# Leaf apoplastic fluid proteome of susceptible Thatcher and resistant ThatcherLr1 wheat 5 days after mock or leaf rust inoculation

Seedling leaves of bread wheat cv. Thatcher and its near-isogenic line ThatcherLr1 were sprayed with urediniospores of the leaf rust fungus Puccinia triticina race-1 in mineral oil, or with oil alone, and harvested five days later. Apoplastic fluid was collected by gentle centrifugation of the leaves, without buffer infiltration, to limit leakage from broken cells. Race-1 cannot overcome the Lr1 resistance gene, so ThatcherLr1 is resistant and Thatcher is susceptible. Proteins were matched against both wheat and P. triticina sequences, so fungal proteins secreted into the leaf can also be detected.

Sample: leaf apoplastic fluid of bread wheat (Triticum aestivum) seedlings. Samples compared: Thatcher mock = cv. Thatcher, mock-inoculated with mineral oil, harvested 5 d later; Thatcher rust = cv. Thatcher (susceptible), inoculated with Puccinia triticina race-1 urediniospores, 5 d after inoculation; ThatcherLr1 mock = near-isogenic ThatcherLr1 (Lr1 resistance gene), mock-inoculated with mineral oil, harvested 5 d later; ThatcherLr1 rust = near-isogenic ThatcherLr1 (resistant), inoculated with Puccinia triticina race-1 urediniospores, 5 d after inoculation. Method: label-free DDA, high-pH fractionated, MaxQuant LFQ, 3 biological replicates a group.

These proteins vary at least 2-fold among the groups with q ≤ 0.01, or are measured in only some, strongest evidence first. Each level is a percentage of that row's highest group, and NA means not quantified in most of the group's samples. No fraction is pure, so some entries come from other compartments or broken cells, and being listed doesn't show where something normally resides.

Pr-1-1 (Pathogenesis-related protein 1-1): Thatcher mock = <1, Thatcher rust = 29, ThatcherLr1 mock = 2, ThatcherLr1 rust = 100; PR-1.1 (Pathogenesis-related protein 1-3): Thatcher mock = 1, Thatcher rust = 33, ThatcherLr1 mock = 2, ThatcherLr1 rust = 100; TaGlb2b (Endo-beta-1,3-glucanase): Thatcher mock = 2, Thatcher rust = 25, ThatcherLr1 mock = 4, ThatcherLr1 rust = 100; Pr-1-4 (Pathogenesis-related protein 1): Thatcher mock = 2, Thatcher rust = 42, ThatcherLr1 mock = 6, ThatcherLr1 rust = 100; LOC123051078 (Glycosyltransferase): Thatcher mock = 4, Thatcher rust = 37, ThatcherLr1 mock = 5, ThatcherLr1 rust = 100; pox3 (Peroxidase): Thatcher mock = 6, Thatcher rust = 32, ThatcherLr1 mock = 10, ThatcherLr1 rust = 100; TRAES_3BF061600080CFD_c1 (Uncharacterized protein): Thatcher mock = 5, Thatcher rust = 28, ThatcherLr1 mock = 7, ThatcherLr1 rust = 100; PR-2-1c (Beta-1,3-glucanase): Thatcher mock = 6, Thatcher rust = 96, ThatcherLr1 mock = 16, ThatcherLr1 rust = 100; Glb3 (Beta-1,3-glucanase): Thatcher mock = 10, Thatcher rust = 33, ThatcherLr1 mock = 19, ThatcherLr1 rust = 100; A0A1D6B564 (Uncharacterized protein): Thatcher mock = 100, Thatcher rust = 24, ThatcherLr1 mock = 66, ThatcherLr1 rust = 7; A0A1D5W1T2 (Uncharacterized protein): Thatcher mock = 11, Thatcher rust = 50, ThatcherLr1 mock = 16, ThatcherLr1 rust = 100; Q41584 (Thaumatin-like protein): Thatcher mock = 7, Thatcher rust = 100, ThatcherLr1 mock = 11, ThatcherLr1 rust = 79; A0A1D5RWE5 (Uncharacterized protein): Thatcher mock = 9, Thatcher rust = 28, ThatcherLr1 mock = 13, ThatcherLr1 rust = 100; O82716 (Glucan endo-1,3-beta-D-glucosidase): Thatcher mock = 9, Thatcher rust = 61, ThatcherLr1 mock = 20, ThatcherLr1 rust = 100; A0A1D5ZNN7 (Uncharacterized protein): Thatcher mock = 10, Thatcher rust = 31, ThatcherLr1 mock = 16, ThatcherLr1 rust = 100; PR-2-1b (Beta-1,3-endoglucanase): Thatcher mock = 11, Thatcher rust = 78, ThatcherLr1 mock = 25, ThatcherLr1 rust = 100; CAT3 (Catalase): Thatcher mock = 18, Thatcher rust = 56, ThatcherLr1 mock = 13, ThatcherLr1 rust = 100; A0A1D6BV27 (Uncharacterized protein): Thatcher mock = 14, Thatcher rust = 37, ThatcherLr1 mock = 17, ThatcherLr1 rust = 100; Q5I7K5 (Ribosomal protein P1): Thatcher mock = 13, Thatcher rust = 42, ThatcherLr1 mock = 25, ThatcherLr1 rust = 100; A0A0H4TIG5 (chitinase): Thatcher mock = 9, Thatcher rust = 100, ThatcherLr1 mock = 24, ThatcherLr1 rust = 70; A0A1D5RUC5 (Uncharacterized protein): Thatcher mock = 15, Thatcher rust = 100, ThatcherLr1 mock = 22, ThatcherLr1 rust = 37; Prx113-F (Peroxidase): Thatcher mock = 13, Thatcher rust = 69, ThatcherLr1 mock = 15, ThatcherLr1 rust = 100; W5A999 (Uncharacterized protein): Thatcher mock = 100, Thatcher rust = 14, ThatcherLr1 mock = 45, ThatcherLr1 rust = 29; A0A0C4BK41 (AAA+ ATPase domain-containing protein): Thatcher mock = 12, Thatcher rust = 78, ThatcherLr1 mock = 30, ThatcherLr1 rust = 100; W5FNH7 (Uncharacterized protein): Thatcher mock = 14, Thatcher rust = 90, ThatcherLr1 mock = 42, ThatcherLr1 rust = 100; W5EDK9 (Dirigent protein): Thatcher mock = 100, Thatcher rust = 34, ThatcherLr1 mock = 88, ThatcherLr1 rust = 17.
D7PGW0 (cinnamyl-alcohol dehydrogenase): Thatcher mock = 27, Thatcher rust = 64, ThatcherLr1 mock = 20, ThatcherLr1 rust = 100; A0A1D5XZW3 (Beta-adaptin-like protein): Thatcher mock = 23, Thatcher rust = 84, ThatcherLr1 mock = 31, ThatcherLr1 rust = 100; W5AL94 (Peroxidase): Thatcher mock = 100, Thatcher rust = 32, ThatcherLr1 mock = 48, ThatcherLr1 rust = 12; A0A1D5YYC2 (Uncharacterized protein): Thatcher mock = 31, Thatcher rust = 100, ThatcherLr1 mock = 14, ThatcherLr1 rust = 67; A0A1D5UG55 (Peroxidase): Thatcher mock = 100, Thatcher rust = 41, ThatcherLr1 mock = 56, ThatcherLr1 rust = 24; A0A1D5X5V5 (Costars family protein): Thatcher mock = 20, Thatcher rust = 71, ThatcherLr1 mock = 50, ThatcherLr1 rust = 100; A0A1D6BQV8 (Uncharacterized protein): Thatcher mock = 100, Thatcher rust = 62, ThatcherLr1 mock = 54, ThatcherLr1 rust = 21; A0A1D6BPT6 (Peroxidase): Thatcher mock = 100, Thatcher rust = 27, ThatcherLr1 mock = 59, ThatcherLr1 rust = 16; A0A1D5SVX1 (Carboxypeptidase): Thatcher mock = 100, Thatcher rust = 36, ThatcherLr1 mock = 80, ThatcherLr1 rust = 15; A0A1D6S661 (Uncharacterized protein): Thatcher mock = 37, Thatcher rust = 77, ThatcherLr1 mock = 27, ThatcherLr1 rust = 100; W5BJQ7 (Peroxidase): Thatcher mock = 80, Thatcher rust = 18, ThatcherLr1 mock = 100, ThatcherLr1 rust = 23; W5EAP5 (Uncharacterized protein): Thatcher mock = 80, Thatcher rust = 39, ThatcherLr1 mock = 100, ThatcherLr1 rust = 28; A0A1D5SUP2 (Uncharacterized protein): Thatcher mock = 100, Thatcher rust = 38, ThatcherLr1 mock = 93, ThatcherLr1 rust = 16; A0A1D5VG31 (Uncharacterized protein): Thatcher mock = 21, Thatcher rust = 100, ThatcherLr1 mock = 38, ThatcherLr1 rust = 95; A0A1D5T3U5 (Uncharacterized protein): Thatcher mock = 100, Thatcher rust = 32, ThatcherLr1 mock = 51, ThatcherLr1 rust = 20; A0A1D6CY96 (Uncharacterized protein): Thatcher mock = 100, Thatcher rust = 37, ThatcherLr1 mock = 68, ThatcherLr1 rust = 21; A0A1D6BHW3 (Uncharacterized protein): Thatcher mock = 23, Thatcher rust = 52, ThatcherLr1 mock = 19, ThatcherLr1 rust = 100; A0A1D6BLA3 (Peroxidase): Thatcher mock = 100, Thatcher rust = 50, ThatcherLr1 mock = 48, ThatcherLr1 rust = 21; A0A1D6BCU4 (Uncharacterized protein): Thatcher mock = 100, Thatcher rust = 32, ThatcherLr1 mock = 83, ThatcherLr1 rust = 18; TRAES_3BF091400360CFD_c1 (Uncharacterized protein): Thatcher mock = 100, Thatcher rust = 35, ThatcherLr1 mock = 85, ThatcherLr1 rust = 20; A0A1D6RWX7 (Uncharacterized protein): Thatcher mock = 100, Thatcher rust = 41, ThatcherLr1 mock = 77, ThatcherLr1 rust = 18; W5AQY6 (Peroxidase): Thatcher mock = 20, Thatcher rust = 100, ThatcherLr1 mock = 33, ThatcherLr1 rust = 58; TRAES_3BF063600070CFD_c1 (Uncharacterized protein): Thatcher mock = 20, Thatcher rust = 76, ThatcherLr1 mock = 28, ThatcherLr1 rust = 100; W5A5Z2 (Beta-hexosaminidase): Thatcher mock = 99, Thatcher rust = 46, ThatcherLr1 mock = 100, ThatcherLr1 rust = 22; A0A1D5SUD3 (Uncharacterized protein): Thatcher mock = 27, Thatcher rust = 100, ThatcherLr1 mock = 36, ThatcherLr1 rust = 51; A0A1D6BXX6 (Uncharacterized protein): Thatcher mock = 22, Thatcher rust = 52, ThatcherLr1 mock = 22, ThatcherLr1 rust = 100.
A0A1D5WIH5 (Uncharacterized protein): Thatcher mock = 25, Thatcher rust = 52, ThatcherLr1 mock = 39, ThatcherLr1 rust = 100; CWINV2SM (Cell wall invertase): Thatcher mock = 100, Thatcher rust = 28, ThatcherLr1 mock = 87, ThatcherLr1 rust = 40; A0A1D6BAP2 (Alpha-amylase): Thatcher mock = 100, Thatcher rust = 28, ThatcherLr1 mock = 83, ThatcherLr1 rust = 56; W5ECS4 (Carboxypeptidase): Thatcher mock = 100, Thatcher rust = 30, ThatcherLr1 mock = 55, ThatcherLr1 rust = 25; A0A1D5YXV3 (Uncharacterized protein): Thatcher mock = 24, Thatcher rust = 67, ThatcherLr1 mock = 40, ThatcherLr1 rust = 100; A0A1D5UMI8 (PsbP C-terminal domain-containing protein): Thatcher mock = 30, Thatcher rust = 82, ThatcherLr1 mock = 34, ThatcherLr1 rust = 100; W5AQW2 (Uncharacterized protein): Thatcher mock = 93, Thatcher rust = 38, ThatcherLr1 mock = 100, ThatcherLr1 rust = 35; A0A1D5UMY9 (Uncharacterized protein): Thatcher mock = 78, Thatcher rust = 41, ThatcherLr1 mock = 100, ThatcherLr1 rust = 27; A0A1D5Z7X4 (Uncharacterized protein): Thatcher mock = 30, Thatcher rust = 81, ThatcherLr1 mock = 41, ThatcherLr1 rust = 100; A0A1D6D509 (Uncharacterized protein): Thatcher mock = 100, Thatcher rust = 30, ThatcherLr1 mock = 99, ThatcherLr1 rust = 24; A0A1D5T563 (Uncharacterized protein): Thatcher mock = 100, Thatcher rust = 37, ThatcherLr1 mock = 75, ThatcherLr1 rust = 28; Q3S4I1 (Eukaryotic translation initiation factor 5A): Thatcher mock = 24, Thatcher rust = 100, ThatcherLr1 mock = 32, ThatcherLr1 rust = 56; W5FNE6 (Uncharacterized protein): Thatcher mock = 68, Thatcher rust = 38, ThatcherLr1 mock = 100, ThatcherLr1 rust = 25; TRAES_3BF045700010CFD_c1 (AAA+ ATPase domain-containing protein): Thatcher mock = 28, Thatcher rust = 100, ThatcherLr1 mock = 56, ThatcherLr1 rust = 93; A0A1D5RXJ6 (Uncharacterized protein): Thatcher mock = 100, Thatcher rust = 44, ThatcherLr1 mock = 82, ThatcherLr1 rust = 26; A0A1D5VE13 (Fructose-bisphosphate aldolase): Thatcher mock = 42, Thatcher rust = 100, ThatcherLr1 mock = 32, ThatcherLr1 rust = 79; A0A1D5W0X7 (Uncharacterized protein): Thatcher mock = 100, Thatcher rust = 37, ThatcherLr1 mock = 64, ThatcherLr1 rust = 27; W5AQ98 (Peroxidase): Thatcher mock = 100, Thatcher rust = 40, ThatcherLr1 mock = 57, ThatcherLr1 rust = 32; A0A1D6RE11 (Uncharacterized protein): Thatcher mock = 34, Thatcher rust = 100, ThatcherLr1 mock = 49, ThatcherLr1 rust = 88; A0A1D5WSS5 (Uncharacterized protein): Thatcher mock = 100, Thatcher rust = 39, ThatcherLr1 mock = 76, ThatcherLr1 rust = 26; A0A1D5X815 (Uncharacterized protein): Thatcher mock = 92, Thatcher rust = 42, ThatcherLr1 mock = 100, ThatcherLr1 rust = 33; A0A1D6AD05 (Alpha-galactosidase): Thatcher mock = 100, Thatcher rust = 47, ThatcherLr1 mock = 67, ThatcherLr1 rust = 27; Chi (Uncharacterized protein): Thatcher mock = 28, Thatcher rust = 64, ThatcherLr1 mock = 35, ThatcherLr1 rust = 100; A0A1D6AMQ6 (Uncharacterized protein): Thatcher mock = 35, Thatcher rust = 68, ThatcherLr1 mock = 42, ThatcherLr1 rust = 100; A0A1D5VDQ8 (Uncharacterized protein): Thatcher mock = 100, Thatcher rust = 41, ThatcherLr1 mock = 76, ThatcherLr1 rust = 30; A0A1D5Y8G4 (Uncharacterized protein): Thatcher mock = 100, Thatcher rust = 27, ThatcherLr1 mock = 93, ThatcherLr1 rust = 34.
A0A1D6B308 (S-adenosylmethionine synthase): Thatcher mock = 33, Thatcher rust = 83, ThatcherLr1 mock = 37, ThatcherLr1 rust = 100; TEF1 (Elongation factor 1-alpha): Thatcher mock = 41, Thatcher rust = 77, ThatcherLr1 mock = 31, ThatcherLr1 rust = 100; A0A1D6B557 (Uncharacterized protein): Thatcher mock = 30, Thatcher rust = 85, ThatcherLr1 mock = 51, ThatcherLr1 rust = 100; W5AMU3 (Uncharacterized protein): Thatcher mock = 28, Thatcher rust = 85, ThatcherLr1 mock = 37, ThatcherLr1 rust = 100; A0A1D6CQP9 (Uncharacterized protein): Thatcher mock = 100, Thatcher rust = 35, ThatcherLr1 mock = 66, ThatcherLr1 rust = 36; A0A1D5Y6C4 (Uncharacterized protein): Thatcher mock = 100, Thatcher rust = 58, ThatcherLr1 mock = 58, ThatcherLr1 rust = 33; W5AB05 (Peroxidase): Thatcher mock = 100, Thatcher rust = 36, ThatcherLr1 mock = 87, ThatcherLr1 rust = 30; A0A1D6AH27 (Uncharacterized protein): Thatcher mock = 29, Thatcher rust = 51, ThatcherLr1 mock = 30, ThatcherLr1 rust = 100; A0A1D6AX65 (Uncharacterized protein): Thatcher mock = 100, Thatcher rust = 55, ThatcherLr1 mock = 97, ThatcherLr1 rust = 36; A0A1D6BDV4 (Dirigent protein): Thatcher mock = 100, Thatcher rust = 29, ThatcherLr1 mock = 71, ThatcherLr1 rust = 33; W5ETW5 (UDP-glucose 6-dehydrogenase): Thatcher mock = 44, Thatcher rust = 67, ThatcherLr1 mock = 29, ThatcherLr1 rust = 100; A8WDL4 (Eukaryotic translation initiation factor 3 subunit C): Thatcher mock = 97, Thatcher rust = 78, ThatcherLr1 mock = 38, ThatcherLr1 rust = 100; A0A1D6DEG6 (Uncharacterized protein): Thatcher mock = 34, Thatcher rust = 66, ThatcherLr1 mock = 53, ThatcherLr1 rust = 100; TRAES_3BF010200100CFD_c1 (Uncharacterized protein): Thatcher mock = 37, Thatcher rust = 88, ThatcherLr1 mock = 49, ThatcherLr1 rust = 100; A0A0C4BKA8 (AAA+ ATPase domain-containing protein): Thatcher mock = 36, Thatcher rust = 73, ThatcherLr1 mock = 32, ThatcherLr1 rust = 100; A0A1D6C792 (Uncharacterized protein): Thatcher mock = 100, Thatcher rust = 54, ThatcherLr1 mock = 75, ThatcherLr1 rust = 33; A0A1D5V085 (Uncharacterized protein): Thatcher mock = 100, Thatcher rust = 68, ThatcherLr1 mock = 55, ThatcherLr1 rust = 31; A0A1D5ZX25 (Uncharacterized protein): Thatcher mock = 100, Thatcher rust = 44, ThatcherLr1 mock = 80, ThatcherLr1 rust = 32; Pgk-1 (Phosphoglycerate kinase): Thatcher mock = 39, Thatcher rust = 71, ThatcherLr1 mock = 43, ThatcherLr1 rust = 100; W5GXE3 (Uncharacterized protein): Thatcher mock = 100, Thatcher rust = 57, ThatcherLr1 mock = 92, ThatcherLr1 rust = 37; A0A1D5YUM3 (Uncharacterized protein): Thatcher mock = 100, Thatcher rust = 39, ThatcherLr1 mock = 82, ThatcherLr1 rust = 33; W5C3Z7 (Uncharacterized protein): Thatcher mock = 100, Thatcher rust = 44, ThatcherLr1 mock = 99, ThatcherLr1 rust = 34; TRAES_3BF103500030CFD_c1 (chitinase): Thatcher mock = 95, Thatcher rust = 42, ThatcherLr1 mock = 100, ThatcherLr1 rust = 33; W5A2K2 (Uncharacterized protein): Thatcher mock = 38, Thatcher rust = 94, ThatcherLr1 mock = 66, ThatcherLr1 rust = 100; Q5XUV1 (ADP-ribosylation factor): Thatcher mock = 35, Thatcher rust = 100, ThatcherLr1 mock = 56, ThatcherLr1 rust = 98; TRAES_3BF028200050CFD_c1 (Uncharacterized protein): Thatcher mock = 50, Thatcher rust = 100, ThatcherLr1 mock = 39, ThatcherLr1 rust = 94.
P08823 (RuBisCO large subunit-binding protein subunit alpha, chloroplastic): Thatcher mock = 38, Thatcher rust = 83, ThatcherLr1 mock = 50, ThatcherLr1 rust = 100; A0A1D6CCV7 (Uncharacterized protein): Thatcher mock = 100, Thatcher rust = 53, ThatcherLr1 mock = 96, ThatcherLr1 rust = 36; A0A1D6ALN8 (Uncharacterized protein): Thatcher mock = 38, Thatcher rust = 86, ThatcherLr1 mock = 36, ThatcherLr1 rust = 100; A0A1D6AZT2 (Uncharacterized protein): Thatcher mock = 100, Thatcher rust = 48, ThatcherLr1 mock = 94, ThatcherLr1 rust = 44; fba (Fructose-bisphosphate aldolase): Thatcher mock = 50, Thatcher rust = 100, ThatcherLr1 mock = 42, ThatcherLr1 rust = 86; A0A1D5X7V9 (Uncharacterized protein): Thatcher mock = 100, Thatcher rust = 91, ThatcherLr1 mock = 55, ThatcherLr1 rust = 40; BiP3 (ER molecular chaperone): Thatcher mock = 39, Thatcher rust = 100, ThatcherLr1 mock = 54, ThatcherLr1 rust = 99; A0A1D6AZU5 (Peroxidase): Thatcher mock = 100, Thatcher rust = 43, ThatcherLr1 mock = 86, ThatcherLr1 rust = 38; A0A1D5YF06 (Uncharacterized protein): Thatcher mock = 48, Thatcher rust = 75, ThatcherLr1 mock = 45, ThatcherLr1 rust = 100; W4ZXP0 (Malic enzyme): Thatcher mock = 39, Thatcher rust = 76, ThatcherLr1 mock = 42, ThatcherLr1 rust = 100; W5FV20 (Uncharacterized protein): Thatcher mock = 74, Thatcher rust = 100, ThatcherLr1 mock = 50, ThatcherLr1 rust = 39; W5HZ47 (Fructose-bisphosphate aldolase): Thatcher mock = 97, Thatcher rust = 44, ThatcherLr1 mock = 100, ThatcherLr1 rust = 53; W5AC96 (Carboxypeptidase): Thatcher mock = 100, Thatcher rust = 55, ThatcherLr1 mock = 76, ThatcherLr1 rust = 39; A0A1D5UIJ5 (betaine-aldehyde dehydrogenase): Thatcher mock = 40, Thatcher rust = 100, ThatcherLr1 mock = 44, ThatcherLr1 rust = 97; A0A077RZU1 (Malic enzyme): Thatcher mock = 52, Thatcher rust = 100, ThatcherLr1 mock = 40, ThatcherLr1 rust = 78; W5B3S3 (Uncharacterized protein): Thatcher mock = 40, Thatcher rust = 92, ThatcherLr1 mock = 50, ThatcherLr1 rust = 100; Q06IA3 (Fasciclin-like protein FLA3): Thatcher mock = 100, Thatcher rust = 51, ThatcherLr1 mock = 91, ThatcherLr1 rust = 42; A0A1D6S206 (Uncharacterized protein): Thatcher mock = 57, Thatcher rust = 100, ThatcherLr1 mock = 45, ThatcherLr1 rust = 93; A0A1D5WM31 (Pectin acetylesterase): Thatcher mock = 100, Thatcher rust = 54, ThatcherLr1 mock = 81, ThatcherLr1 rust = 43; A0A1D5XLA5 (Uncharacterized protein): Thatcher mock = 97, Thatcher rust = 47, ThatcherLr1 mock = 100, ThatcherLr1 rust = 63; W5H014 (Glycolipid transfer protein domain-containing protein): Thatcher mock = 47, Thatcher rust = 100, ThatcherLr1 mock = 51, ThatcherLr1 rust = 92; A0A1D5WAA3 (Uncharacterized protein): Thatcher mock = 100, Thatcher rust = 65, ThatcherLr1 mock = 87, ThatcherLr1 rust = 46; W5B8U4 (Uncharacterized protein): Thatcher mock = 45, Thatcher rust = 86, ThatcherLr1 mock = 44, ThatcherLr1 rust = 100; TRAES_3BF075800080CFD_c1 (Germin-like protein): Thatcher mock = 100, Thatcher rust = 53, ThatcherLr1 mock = 73, ThatcherLr1 rust = 43; D31 (Fructan exohydrolase): Thatcher mock = 100, Thatcher rust = 67, ThatcherLr1 mock = 96, ThatcherLr1 rust = 48; IPP1-1 (Inorganic pyrophosphotase): Thatcher mock = 46, Thatcher rust = 100, ThatcherLr1 mock = 88, ThatcherLr1 rust = 82.
W5DRS3 (Glutamate decarboxylase): Thatcher mock = 95, Thatcher rust = 100, ThatcherLr1 mock = 46, ThatcherLr1 rust = 86; prx (Peroxidase): Thatcher mock = 100, Thatcher rust = 56, ThatcherLr1 mock = 57, ThatcherLr1 rust = 45; A0A1D5S2V1 (Uncharacterized protein): Thatcher mock = 100, Thatcher rust = 58, ThatcherLr1 mock = 100, ThatcherLr1 rust = 49; A0A1D5VD11 (Fructose-bisphosphate aldolase): Thatcher mock = 49, Thatcher rust = 92, ThatcherLr1 mock = 47, ThatcherLr1 rust = 100; A0A1D5RWP3 (Uncharacterized protein): Thatcher mock = 48, Thatcher rust = 81, ThatcherLr1 mock = 73, ThatcherLr1 rust = 100.

Classic pathogenesis-related proteins, including PR-1 forms, β-1,3-glucanases, peroxidases, a thaumatin-like protein and a chitinase, are low in both mock-inoculated lines and rise after rust inoculation in both genotypes. The PR-1 forms reach their highest level in resistant ThatcherLr1, while the thaumatin-like protein and the chitinase peak in susceptible Thatcher. A few other peroxidases and a dirigent protein show the opposite pattern, being highest in mock-inoculated Thatcher and lower in both inoculated lines.